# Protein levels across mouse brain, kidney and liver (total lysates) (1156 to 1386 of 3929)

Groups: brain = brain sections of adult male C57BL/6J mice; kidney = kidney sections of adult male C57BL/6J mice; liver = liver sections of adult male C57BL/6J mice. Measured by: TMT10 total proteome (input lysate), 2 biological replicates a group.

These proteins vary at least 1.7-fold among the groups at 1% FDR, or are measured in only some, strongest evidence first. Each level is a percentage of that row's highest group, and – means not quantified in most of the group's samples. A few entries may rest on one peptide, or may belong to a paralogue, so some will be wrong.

Grid2 (Glutamate receptor ionotropic, delta-2) [Q61625]: brain = 100, kidney = 14, liver = 13; Dclk1 (Serine/threonine-protein kinase DCLK1) [A0A0G2JGQ6]: brain = 100, kidney = 16, liver = 17; Nid1 (Nidogen-1) [P10493]: brain = 37, kidney = 100, liver = 20; Hsd17b4 (Peroxisomal multifunctional enzyme type 2) [P51660]: brain = 21, kidney = 94, liver = 100; Sult5a1 (Sulfotransferase) [Q91X36]: brain = 16, kidney = 11, liver = 100; Fam171b (Protein FAM171B) [Q14CH0]: brain = 100, kidney = 16, liver = 12; Ifitm2 (Interferon-induced transmembrane protein 2) [Q99J93]: brain = 9, kidney = 38, liver = 100; Hspa4l (Heat shock 70 kDa protein 4L) [A0A0N4SVU2]: brain = 100, kidney = 23, liver = 22; BC089597 (Cis-retinol/3alpha hydroxysterol short-chain dehydrogenase-like protein) [Q8K3M1]: brain = 15, kidney = 32, liver = 100; Ssr4 (Signal sequence receptor, delta, isoform CRA_b) [Q3TVJ8]: brain = 21, kidney = 31, liver = 100; Cldn8 (Claudin) [Q3UZK2]: brain = 19, kidney = 100, liver = 15; Cpm (Carboxypeptidase M) [Q80V42]: brain = 66, kidney = 100, liver = 21; Agrn (Agrin) [M0QWP1]: brain = 38, kidney = 100, liver = 21; Magi2 (Membrane-associated guanylate kinase, WW and PDZ domain-containing protein 2) [A0A0G2JE00]: brain = 100, kidney = 43, liver = 18; Afg3l1 (Mitochondrial inner membrane m-AAA protease component AFG3L1) [Q920A7]: brain = 19, kidney = 90, liver = 100; Acat3 (Acetyl-Coenzyme A acetyltransferase 3) [Q80X81]: brain = 17, kidney = 18, liver = 100; Cd44 (CD44 antigen) [A2APM1]: brain = 22, kidney = 20, liver = 100; Igtp (Immunity-related GTPase family M protein 3) [Q9DCE9]: brain = 16, kidney = 26, liver = 100.
Dbt (Lipoamide acyltransferase component of branched-chain alpha-keto acid dehydrogenase complex, mitochondrial) [P53395]: brain = 22, kidney = 100, liver = 81; Kcnma1 (Calcium-activated potassium channel subunit alpha-1) [A0A087WQ41]: brain = 100, kidney = 22, liver = 18; Tbc1d10b (TBC1 domain family member 10B) [Q8BHL3]: brain = 100, kidney = 32, liver = 21; Psme2 (Proteasome activator complex subunit 2) [P97372]: brain = 19, kidney = 36, liver = 100; Rps25 (Small ribosomal subunit protein eS25) [P62852]: brain = 18, kidney = 71, liver = 100; Podxl (Podocalyxin) [Q791G4]: brain = 14, kidney = 100, liver = 18; Tcp11l1 (T-complex protein 11-like protein 1) [Q8BTG3]: brain = 100, kidney = 18, liver = 19; Lingo1 (Leucine-rich repeat and immunoglobulin-like domain-containing nogo receptor-interacting protein 1) [A9DA50]: brain = 100, kidney = 19, liver = 31; Sptbn2 (Protein Sptbn2) [Q68FG2]: brain = 100, kidney = 22, liver = 36; Plxnc1 (Plexin-C1) [Q9QZC2]: brain = 100, kidney = 18, liver = 35; Marcks (Myristoylated alanine-rich C-kinase substrate) [P26645]: brain = 100, kidney = 18, liver = 14; Tmem163 (Transmembrane protein 163) [Q8C996]: brain = 100, kidney = 18, liver = 21; Sdc3 (Syndecan-3) [Q64519]: brain = 100, kidney = 15, liver = 8; Tagln2 (Transgelin-2) [Q9WVA4]: brain = 16, kidney = 100, liver = 29; Plpp3 (Phospholipid phosphatase 3) [Q99JY8]: brain = 100, kidney = 27, liver = 19; Mark1 (Serine/threonine-protein kinase MARK1) [Q8VHJ5]: brain = 100, kidney = 19, liver = 19; Scamp2 (Secretory carrier membrane protein 2) [Q3TAL2]: brain = 35, kidney = 100, liver = 14; Tnpo2 (Transportin-2) [Q99LG2]: brain = 100, kidney = 18, liver = 37.
Mthfd1 (C-1-tetrahydrofolate synthase, cytoplasmic) [Q922D8]: brain = 21, kidney = 63, liver = 100; Wnk2 (Serine/threonine-protein kinase WNK2) [E0CYT1]: brain = 100, kidney = 18, liver = 19; H2-K1 (H-2 class I histocompatibility antigen, K-K alpha chain) [G3UXW2]: brain = 19, kidney = 32, liver = 100; Ehmt2 (Histone-lysine N-methyltransferase EHMT2) [A2CG76]: brain = 15, kidney = 26, liver = 100; Tpm2 (Tropomyosin beta chain) [P58774]: brain = 21, kidney = 100, liver = 17; Atp6v1f (V-type proton ATPase subunit F) [A0A0N4SVE1]: brain = 100, kidney = 74, liver = 16; Sts (Steryl-sulfatase) [P50427]: brain = 23, kidney = 20, liver = 100; Ces1e (Carboxylic ester hydrolase) [H3BL34]: brain = 14, kidney = 33, liver = 100; RO60 (RNA-binding protein Ro60) [O08848]: brain = 100, kidney = 38, liver = 15; Shmt2 (Serine hydroxymethyltransferase, mitochondrial) [Q9CZN7]: brain = 22, kidney = 93, liver = 100; Ddost (Dolichyl-diphosphooligosaccharide--protein glycosyltransferase 48 kDa subunit) [O54734]: brain = 20, kidney = 51, liver = 100; Slc25a10 (Mitochondrial dicarboxylate carrier) [Q9QZD8]: brain = 21, kidney = 100, liver = 55; Epha4 (Ephrin type-A receptor 4) [Q03137]: brain = 100, kidney = 12, liver = 14; Sec11a (Signal peptidase complex catalytic subunit SEC11) [D3YTS1]: brain = 18, kidney = 37, liver = 100; Ptpn5 (Tyrosine-protein phosphatase non-receptor type 5) [P54830]: brain = 100, kidney = 16, liver = 21; Ptk2b (Protein-tyrosine kinase 2-beta) [E9Q2A6]: brain = 100, kidney = 26, liver = 22; Nt5e (5' nucleotidase, ecto) [Q0VEE0]: brain = 23, kidney = 100, liver = 22; Hapln2 (Hyaluronan and proteoglycan link protein 2) [B2RRU7]: brain = 100, kidney = 18, liver = 20.
Rpl13 (Large ribosomal subunit protein eL13) [P47963]: brain = 20, kidney = 56, liver = 100; Fam131b (Protein FAM131B) [E9Q8P8]: brain = 100, kidney = 21, liver = 37; Capg (Capping protein (Actin filament), gelsolin-like) [Q99LB4]: brain = 24, kidney = 100, liver = 19; Fads2 (Acyl-CoA 6-desaturase) [Q9Z0R9]: brain = 22, kidney = 20, liver = 100; Cers2 (Ceramide synthase 2) [D3YTM0]: brain = 19, kidney = 49, liver = 100; Wdr37 (WD repeat-containing protein 37) [Q8CBE3]: brain = 100, kidney = 26, liver = 18; Selenop (Selenoprotein P) [P70274]: brain = 19, kidney = 96, liver = 100; Kif13b (Protein Kif13b) [E9Q4K7]: brain = 21, kidney = 44, liver = 100; Rpl4 (60S ribosomal protein L4) [Q564E8]: brain = 20, kidney = 55, liver = 100; Ugt1a5 (UDP-glucuronosyltransferase) [B2RT14]: brain = 18, kidney = 14, liver = 100; D430041D05Rik (Protein D430041D05Rik) [D3YZ21]: brain = 100, kidney = 22, liver = 22; Prdm2 (Protein Prdm2) [A2A7B5]: brain = 15, kidney = 22, liver = 100; Man2a1 (Alpha-mannosidase 2) [P27046]: brain = 18, kidney = 47, liver = 100; Slc8a1 (Sodium/calcium exchanger 1) [G3X9J1]: brain = 100, kidney = 47, liver = 22; Fau (Ubiquitin-like FUBI-ribosomal protein eS30 fusion protein) [P62862]: brain = 14, kidney = 84, liver = 100; Aldh7a1 (Alpha-aminoadipic semialdehyde dehydrogenase) [Q9DBF1]: brain = 20, kidney = 56, liver = 100; Nit2 (Omega-amidase NIT2) [Q9JHW2]: brain = 21, kidney = 82, liver = 100; Echdc3 (Enoyl-CoA hydratase domain-containing protein 3, mitochondrial) [Q9D7J9]: brain = 17, kidney = 63, liver = 100.
Adh5 (Alcohol dehydrogenase class-3) [P28474]: brain = 21, kidney = 39, liver = 100; Plvap (Plasmalemma vesicle associated protein) [G3X924]: brain = 18, kidney = 100, liver = 29; Gas8 (Growth arrest specific 8) [Q49MD7]: brain = 15, kidney = 100, liver = 27; Aco1 (Cytoplasmic aconitate hydratase) [P28271]: brain = 20, kidney = 85, liver = 100; Snd1 (Staphylococcal nuclease domain-containing protein 1) [Q78PY7]: brain = 22, kidney = 31, liver = 100; Ak2 (Adenylate kinase 2, mitochondrial) [Q9WTP6]: brain = 20, kidney = 66, liver = 100; Arfgap1 (ADP-ribosylation factor GTPase-activating protein 1) [Q3TGS9]: brain = 100, kidney = 21, liver = 44; Slc5a2 (Sodium/glucose cotransporter 2) [Q923I7]: brain = 18, kidney = 100, liver = 21; Cpe (Carboxypeptidase E) [Q00493]: brain = 100, kidney = 20, liver = 23; Tars1 (Threonine--tRNA ligase 1, cytoplasmic) [Q9D0R2]: brain = 22, kidney = 20, liver = 100; Ankrd29 (Protein Ankrd29) [D3YVV3]: brain = 100, kidney = 24, liver = 19; Parp9 (Protein mono-ADP-ribosyltransferase PARP9) [Q8CAS9]: brain = 20, kidney = 25, liver = 100; Cd81 (CD81 antigen) [P35762]: brain = 100, kidney = 21, liver = 17; Sfxn3 (Sideroflexin-3) [Q3U4F0]: brain = 100, kidney = 43, liver = 21; Bche (Cholinesterase) [Q03311]: brain = 28, kidney = 8, liver = 100; Scly (Selenocysteine lyase) [A0A0R4J069]: brain = 22, kidney = 77, liver = 100; Nf1 (Neurofibromin) [Q04690]: brain = 100, kidney = 23, liver = 27; Atp2b1 (Plasma membrane calcium-transporting ATPase 1) [G5E829]: brain = 100, kidney = 22, liver = 20.
Suox (Sulfite oxidase, mitochondrial) [Q8R086]: brain = 21, kidney = 57, liver = 100; Papss2 (Bifunctional 3'-phosphoadenosine 5'-phosphosulfate synthase 2) [O88428]: brain = 22, kidney = 100, liver = 93; Msr1 (Macrophage scavenger receptor types I and II) [P30204]: brain = 22, kidney = 19, liver = 100; Slc39a6 (Zinc transporter ZIP6) [D3Z7N4]: brain = 100, kidney = –, liver = 12; Sptan1 (Spectrin alpha chain, non-erythrocytic 1) [A3KGU7]: brain = 100, kidney = 40, liver = 23; Cd300lg (CMRF35-like molecule 9) [Q1ERP8]: brain = 21, kidney = 100, liver = 77; Capn5 (Calpain-5) [O08688]: brain = 100, kidney = 28, liver = 21; Sigmar1 (Sigma non-opioid intracellular receptor 1) [O55242]: brain = 27, kidney = 21, liver = 100; Cep164 (Centrosomal protein of 164 kDa) [D3YVU3]: brain = 100, kidney = 16, liver = 14; Prodh2 (Hydroxyproline dehydrogenase) [Q8VCZ9]: brain = 19, kidney = 29, liver = 100; Lrrc4b (Leucine-rich repeat-containing protein 4B) [P0C192]: brain = 100, kidney = 15, liver = 17; Syt3 (Synaptotagmin III, isoform CRA_a) [G3X9Y1]: brain = 100, kidney = 19, liver = 26; Hspg2 (Basement membrane-specific heparan sulfate proteoglycan core protein) [B1B0C7]: brain = 19, kidney = 100, liver = 26; Ahi1 (Jouberin) [E9QP54]: brain = 100, kidney = 21, liver = 20; Slc12a6 (Solute carrier family 12 member 6) [Q3V0N8]: brain = 83, kidney = 100, liver = 18; Nt5dc3 (5'-nucleotidase domain-containing protein 3) [Q3UHB1]: brain = 100, kidney = 19, liver = 28; Begain (Brain-enriched guanylate kinase-associated protein) [F8WIG2]: brain = 100, kidney = 20, liver = 28; Ssr2 (Signal sequence receptor, beta, isoform CRA_b) [A0A0A6YVZ1]: brain = 15, kidney = 28, liver = 100.
Prickle2 (Prickle-like 2 (Drosophila)) [A7YQ68]: brain = 100, kidney = 22, liver = 22; Gchfr (GTP cyclohydrolase 1 feedback regulatory protein) [P99025]: brain = 15, kidney = 16, liver = 100; Sec61a1 (Protein transport protein Sec61 subunit alpha isoform 1) [P61620]: brain = 19, kidney = 43, liver = 100; Slc19a1 (Reduced folate transporter) [P41438]: brain = 26, kidney = 100, liver = 15; Arhgap44 (Rho GTPase-activating protein 44) [Q5SSM3]: brain = 100, kidney = 20, liver = 25; Cyria (CYFIP-related Rac1 interactor A) [Q8BHZ0]: brain = 100, kidney = 22, liver = 10; Gne (Bifunctional UDP-N-acetylglucosamine 2-epimerase/N-acetylmannosamine kinase) [Q3TCI8]: brain = 22, kidney = 27, liver = 100; Fah (Fumarylacetoacetase) [P35505]: brain = 17, kidney = 59, liver = 100; Numbl (Numb-like protein) [O08919]: brain = 100, kidney = 22, liver = 17; Sptbn4 (Protein Sptbn4) [E9PX29]: brain = 100, kidney = 23, liver = 24; Mthfd1l (Monofunctional C1-tetrahydrofolate synthase, mitochondrial) [Q3V3R1]: brain = 100, kidney = 22, liver = 25; Rab30 (RAB30, member RAS oncogene family, isoform CRA_a) [Q0PD24]: brain = 100, kidney = 15, liver = 26; Lrba (Lipopolysaccharide-responsive and beige-like anchor protein) [E9Q3Y4]: brain = 22, kidney = 100, liver = 30; Clasp2 (CLIP-associating protein 2) [E9Q8N5]: brain = 100, kidney = 33, liver = 21; Rubcn (Run domain Beclin-1-interacting and cysteine-rich domain-containing protein) [Q80U62]: brain = 100, kidney = 35, liver = 15; Cald1 (Protein Cald1) [E9QA15]: brain = 21, kidney = 100, liver = 84; Diras1 (GTP-binding protein Di-Ras1) [Q91Z61]: brain = 100, kidney = 17, liver = 35; Fhl1 (Four and a half LIM domains protein 1) [A2AEX6]: brain = 47, kidney = 100, liver = 21.
Spire1 (Protein spire homolog 1) [D3YTL8]: brain = 100, kidney = 23, liver = 14; Mtarc2 (Mitochondrial amidoxime reducing component 2) [Q922Q1]: brain = 22, kidney = 100, liver = 78; Sugct (Succinyl-CoA:glutarate CoA-transferase) [Q7TNE1]: brain = 20, kidney = 100, liver = 47; Sar1b (GTP-binding protein SAR1b) [Q0VGU0]: brain = 20, kidney = 34, liver = 100; Amn (Protein amnionless) [Q99JB7]: brain = 12, kidney = 100, liver = 12; Rps9 (40S ribosomal protein S9) [D3YWH9]: brain = 20, kidney = 36, liver = 100; E9QAZ2 (Ribosomal protein L15): brain = 20, kidney = 53, liver = 100; Entpd5 (Ectonucleoside triphosphate diphosphohydrolase 5) [Q3TQC7]: brain = 19, kidney = 100, liver = 84; Itgb1 (Integrin beta-1) [P09055]: brain = 22, kidney = 100, liver = 41; Hmgcl (Hydroxymethylglutaryl-CoA lyase, mitochondrial) [P38060]: brain = 22, kidney = 67, liver = 100; Myh9 (Myosin-9) [Q8VDD5]: brain = 21, kidney = 100, liver = 67; Akr1b1 (Aldo-keto reductase family 1 member B1) [P45376]: brain = 37, kidney = 100, liver = 20; Rab17 (Ras-related protein Rab-17) [D3YVQ6]: brain = 14, kidney = 100, liver = 69; Mettl26 (Methyltransferase-like 26) [Q9DCS2]: brain = 21, kidney = 79, liver = 100; Ocrl (Inositol polyphosphate 5-phosphatase OCRL) [Q6NVF0]: brain = 100, kidney = 31, liver = 18; Tbc1d1 (TBC1 domain family member 1) [E9Q6L4]: brain = 40, kidney = 100, liver = 21; Rpn1 (Dolichyl-diphosphooligosaccharide--protein glycosyltransferase subunit 1) [Q91YQ5]: brain = 23, kidney = 49, liver = 100; Hdgfl3 (Hepatoma-derived growth factor-related protein 3) [Q9JMG7]: brain = 100, kidney = 43, liver = 21.
Gpam (Glycerol-3-phosphate acyltransferase 1, mitochondrial) [Q61586]: brain = 21, kidney = 42, liver = 100; Rpl14 (Large ribosomal subunit protein eL14) [Q9CR57]: brain = 19, kidney = 62, liver = 100; Gnpda1 (Glucosamine-6-phosphate deaminase 1) [O88958]: brain = 37, kidney = 100, liver = 22; Tesc (Calcineurin B homologous protein 3) [D0EM45]: brain = 100, kidney = 59, liver = 17; Pmm1 (Phosphomannomutase 1) [O35621]: brain = 100, kidney = 18, liver = 20; Bmpr2 (Bone morphogenetic protein receptor type-2) [O35607]: brain = 100, kidney = 37, liver = 20; Klc1 (Kinesin light chain 1) [E9Q7C9]: brain = 100, kidney = 25, liver = 21; Fscn1 (Fascin) [Q61553]: brain = 100, kidney = 20, liver = 25; Clstn3 (Calsyntenin-3) [D3Z601]: brain = 100, kidney = 12, liver = 14; Gria4 (Glutamate receptor 4) [G5E863]: brain = 100, kidney = 22, liver = 22; Celf2 (CUGBP Elav-like family member 2) [Q9Z0H4]: brain = 100, kidney = 19, liver = 17; Ppfia3 (Liprin-alpha-3) [P60469]: brain = 100, kidney = 25, liver = 22; Neu1 (Sialidase-1) [O35657]: brain = 20, kidney = 100, liver = 38; Slc25a12 (Electrogenic aspartate/glutamate antiporter SLC25A12, mitochondrial) [Q8BH59]: brain = 100, kidney = 49, liver = 23; Inpp1 (Inositol polyphosphate 1-phosphatase) [P49442]: brain = 100, kidney = 23, liver = 39; Mfsd6 (Major facilitator superfamily domain-containing protein 6) [D3Z183]: brain = 100, kidney = 27, liver = 18; Smtn (Smoothelin) [D3Z3Q3]: brain = 26, kidney = 100, liver = 22; Hspa2 (Heat shock-related 70 kDa protein 2) [P17156]: brain = 100, kidney = 21, liver = 22.
Cep76 (Centrosomal protein of 76 kDa) [Q0VEJ0]: brain = 100, kidney = 19, liver = 22; Rdh11 (Retinol dehydrogenase 11) [Q9QYF1]: brain = 35, kidney = 17, liver = 100; Rpl19 (Ribosomal protein L19) [A2A547]: brain = 20, kidney = 50, liver = 100; Cacnb3 (Voltage-dependent L-type calcium channel subunit beta-3) [D3Z3Z3]: brain = 100, kidney = 14, liver = 19; Rpl13a (Large ribosomal subunit protein uL13) [P19253]: brain = 21, kidney = 44, liver = 100; Ugt8 (2-hydroxyacylsphingosine 1-beta-galactosyltransferase) [Q64676]: brain = 86, kidney = 100, liver = 21; Cast (Calpastatin) [P51125]: brain = 23, kidney = 76, liver = 100; Aldh2 (Aldehyde dehydrogenase, mitochondrial) [P47738]: brain = 20, kidney = 47, liver = 100; Nat8 (N-acetyltransferase 8) [Q9JIY7]: brain = 14, kidney = 100, liver = 39; Clec4g (C-type lectin domain family 4 member G) [Q8BNX1]: brain = 20, kidney = 41, liver = 100; Epdr1 (Mammalian ependymin-related protein 1) [Q99M71]: brain = 100, kidney = 22, liver = 21; Cyp2j11 (Protein Cyp2j11) [Q3UNV2]: brain = 13, kidney = 100, liver = 13; Kcna1 (Potassium voltage-gated channel subfamily A member 1) [P16388]: brain = 100, kidney = 19, liver = 31; Nags (N-acetylglutamate synthase, mitochondrial) [Q8R4H7]: brain = 57, kidney = 11, liver = 100; Sptbn1 (Spectrin beta chain, non-erythrocytic 1) [Q62261]: brain = 100, kidney = 48, liver = 23; Scamp1 (Secretory carrier membrane protein 1) [Q3TD71]: brain = 100, kidney = 31, liver = 23; Crtac1 (Cartilage acidic protein 1) [Q8R555]: brain = 100, kidney = 12, liver = 22; Casp6 (Caspase-6) [O08738]: brain = 16, kidney = 71, liver = 100.
Ifitm3 (Interferon-induced transmembrane protein 3) [Q9CQW9]: brain = 17, kidney = 56, liver = 100; Phf24 (PHD finger protein 24) [Q80TL4]: brain = 100, kidney = 21, liver = 22; Rgs6 (Regulator of G-protein-signaling 6) [A0A087WNZ9]: brain = 100, kidney = 25, liver = 20; Ildr2 (Immunoglobulin-like domain-containing receptor 2) [A0A0A6YVY9]: brain = 100, kidney = 18, liver = 19; Cadm4 (Cell adhesion molecule 4) [Q8R464]: brain = 100, kidney = 25, liver = 17; Inf2 (Inverted formin-2) [E9QLA5]: brain = 100, kidney = 22, liver = 66; Eps8 (Epidermal growth factor receptor kinase substrate 8) [Q08509]: brain = 73, kidney = 100, liver = 20; Pdpr (Pyruvate dehydrogenase phosphatase regulatory subunit, mitochondrial) [Q7TSQ8]: brain = 100, kidney = 67, liver = 23; Coasy (Bifunctional coenzyme A synthase) [Q9DBL7]: brain = 23, kidney = 100, liver = 75; Hid1 (Protein HID1) [Q8R1F6]: brain = 100, kidney = 16, liver = 30; Decr1 (2,4-dienoyl-CoA reductase, mitochondrial) [Q4FJK0]: brain = 25, kidney = 93, liver = 100; Mccc1 (Methylcrotonoyl-CoA carboxylase subunit alpha, mitochondrial) [Q99MR8]: brain = 23, kidney = 100, liver = 55; Rpl37 (Large ribosomal subunit protein eL37) [Q9D823]: brain = 20, kidney = 54, liver = 100; B2m (Beta-2-microglobulin) [P01887]: brain = 15, kidney = 57, liver = 100; Clasp1 (CLIP-associating protein 1) [A0A087WNW8]: brain = 100, kidney = 31, liver = 24; Hadh (Hydroxyacyl-coenzyme A dehydrogenase, mitochondrial) [Q61425]: brain = 23, kidney = 100, liver = 70; Dgki (Diacylglycerol kinase iota) [D3YWQ0]: brain = 100, kidney = 26, liver = 20; Rps6 (Small ribosomal subunit protein eS6) [P62754]: brain = 20, kidney = 41, liver = 100.
Rasa3 (Ras GTPase-activating protein 3) [Q60790]: brain = 100, kidney = 23, liver = 26; Dip2b (Disco-interacting protein 2 homolog B) [Q3UH60]: brain = 100, kidney = 26, liver = 21; Hdlbp (High density lipoprotein (HDL) binding protein, isoform CRA_d) [Q3U4Z7]: brain = 22, kidney = 34, liver = 100; Fgl1 (Fibrinogen-like protein 1) [A0A0R4J0E1]: brain = 17, kidney = 17, liver = 100; Entpd2 (Ectonucleoside triphosphate diphosphohydrolase 2) [O55026]: brain = 100, kidney = 46, liver = 21; Plcl2 (Inactive phospholipase C-like protein 2) [Q8K394]: brain = 100, kidney = 24, liver = 27; Sept11 (Septin-11) [A0A0J9YTY0]: brain = 100, kidney = 37, liver = 23; Hap1 (Huntingtin-associated protein 1) [O35668]: brain = 100, kidney = 14, liver = 18; Cyp2ab1 (Protein Cyp2ab1) [S4R196]: brain = 20, kidney = 26, liver = 100; Shisa7 (Protein shisa-7) [F6T9T6]: brain = 100, kidney = 20, liver = 22; Gale (UDP-glucose 4-epimerase) [Q8R059]: brain = 24, kidney = 20, liver = 100; Stxbp5l (Syntaxin-binding protein 5-like) [Q5DQR4]: brain = 100, kidney = 25, liver = 22; Hsdl1 (Inactive hydroxysteroid dehydrogenase-like protein 1) [Q8BTX9]: brain = 100, kidney = 48, liver = 21; Unc13a (Protein unc-13 homolog A) [H3BJZ7]: brain = 100, kidney = 25, liver = 25; Rapgefl1 (Rap guanine nucleotide exchange factor-like 1) [Q68EF8]: brain = 100, kidney = 20, liver = 14; Ank3 (Ankyrin-3) [A0A087WNU5]: brain = 100, kidney = 88, liver = 25; Mapk8ip3 (C-Jun-amino-terminal kinase-interacting protein 3) [E9Q6B6]: brain = 100, kidney = 20, liver = 24; Sec24a (Protein transport protein Sec24A) [A2AA71]: brain = 23, kidney = 42, liver = 100.
Srpra (Signal recognition particle receptor subunit alpha) [Q9DBG7]: brain = 24, kidney = 35, liver = 100; Mrps2 (Small ribosomal subunit protein uS2m) [Q924T2]: brain = 22, kidney = 100, liver = 64; Dlgap3 (Disks large-associated protein 3) [B1AS06]: brain = 100, kidney = 21, liver = 34; Clstn1 (Calsyntenin-1) [Q9EPL2]: brain = 100, kidney = 29, liver = 16; Prkdc (DNA-dependent protein kinase catalytic subunit) [P97313]: brain = 14, kidney = 24, liver = 100; Fn1 (Fibronectin) [A0A087WSN6]: brain = 23, kidney = 86, liver = 100; Anxa13 (Annexin A13) [Q99JG3]: brain = 57, kidney = 100, liver = 24; Elovl5 (Elongation of very long chain fatty acids protein) [D3Z0Z6]: brain = 42, kidney = 15, liver = 100; Nt5c3b (7-methylguanosine phosphate-specific 5'-nucleotidase) [Q3UFY7]: brain = 100, kidney = 33, liver = 16; Cep170 (Centrosomal protein of 170 kDa) [H7BX26]: brain = 100, kidney = 27, liver = 25; Gcat (2-amino-3-ketobutyrate coenzyme A ligase, mitochondrial) [O88986]: brain = 20, kidney = 45, liver = 100; F9 (Coagulation factor IX) [P16294]: brain = 21, kidney = 91, liver = 100; Cpq (Carboxypeptidase Q) [Q9WVJ3]: brain = 19, kidney = 69, liver = 100; Plcb4 (Phosphoinositide phospholipase C) [Q91UZ1]: brain = 100, kidney = 27, liver = 23; Ddi2 (Protein DDI1 homolog 2) [A2ADY9]: brain = 24, kidney = 31, liver = 100.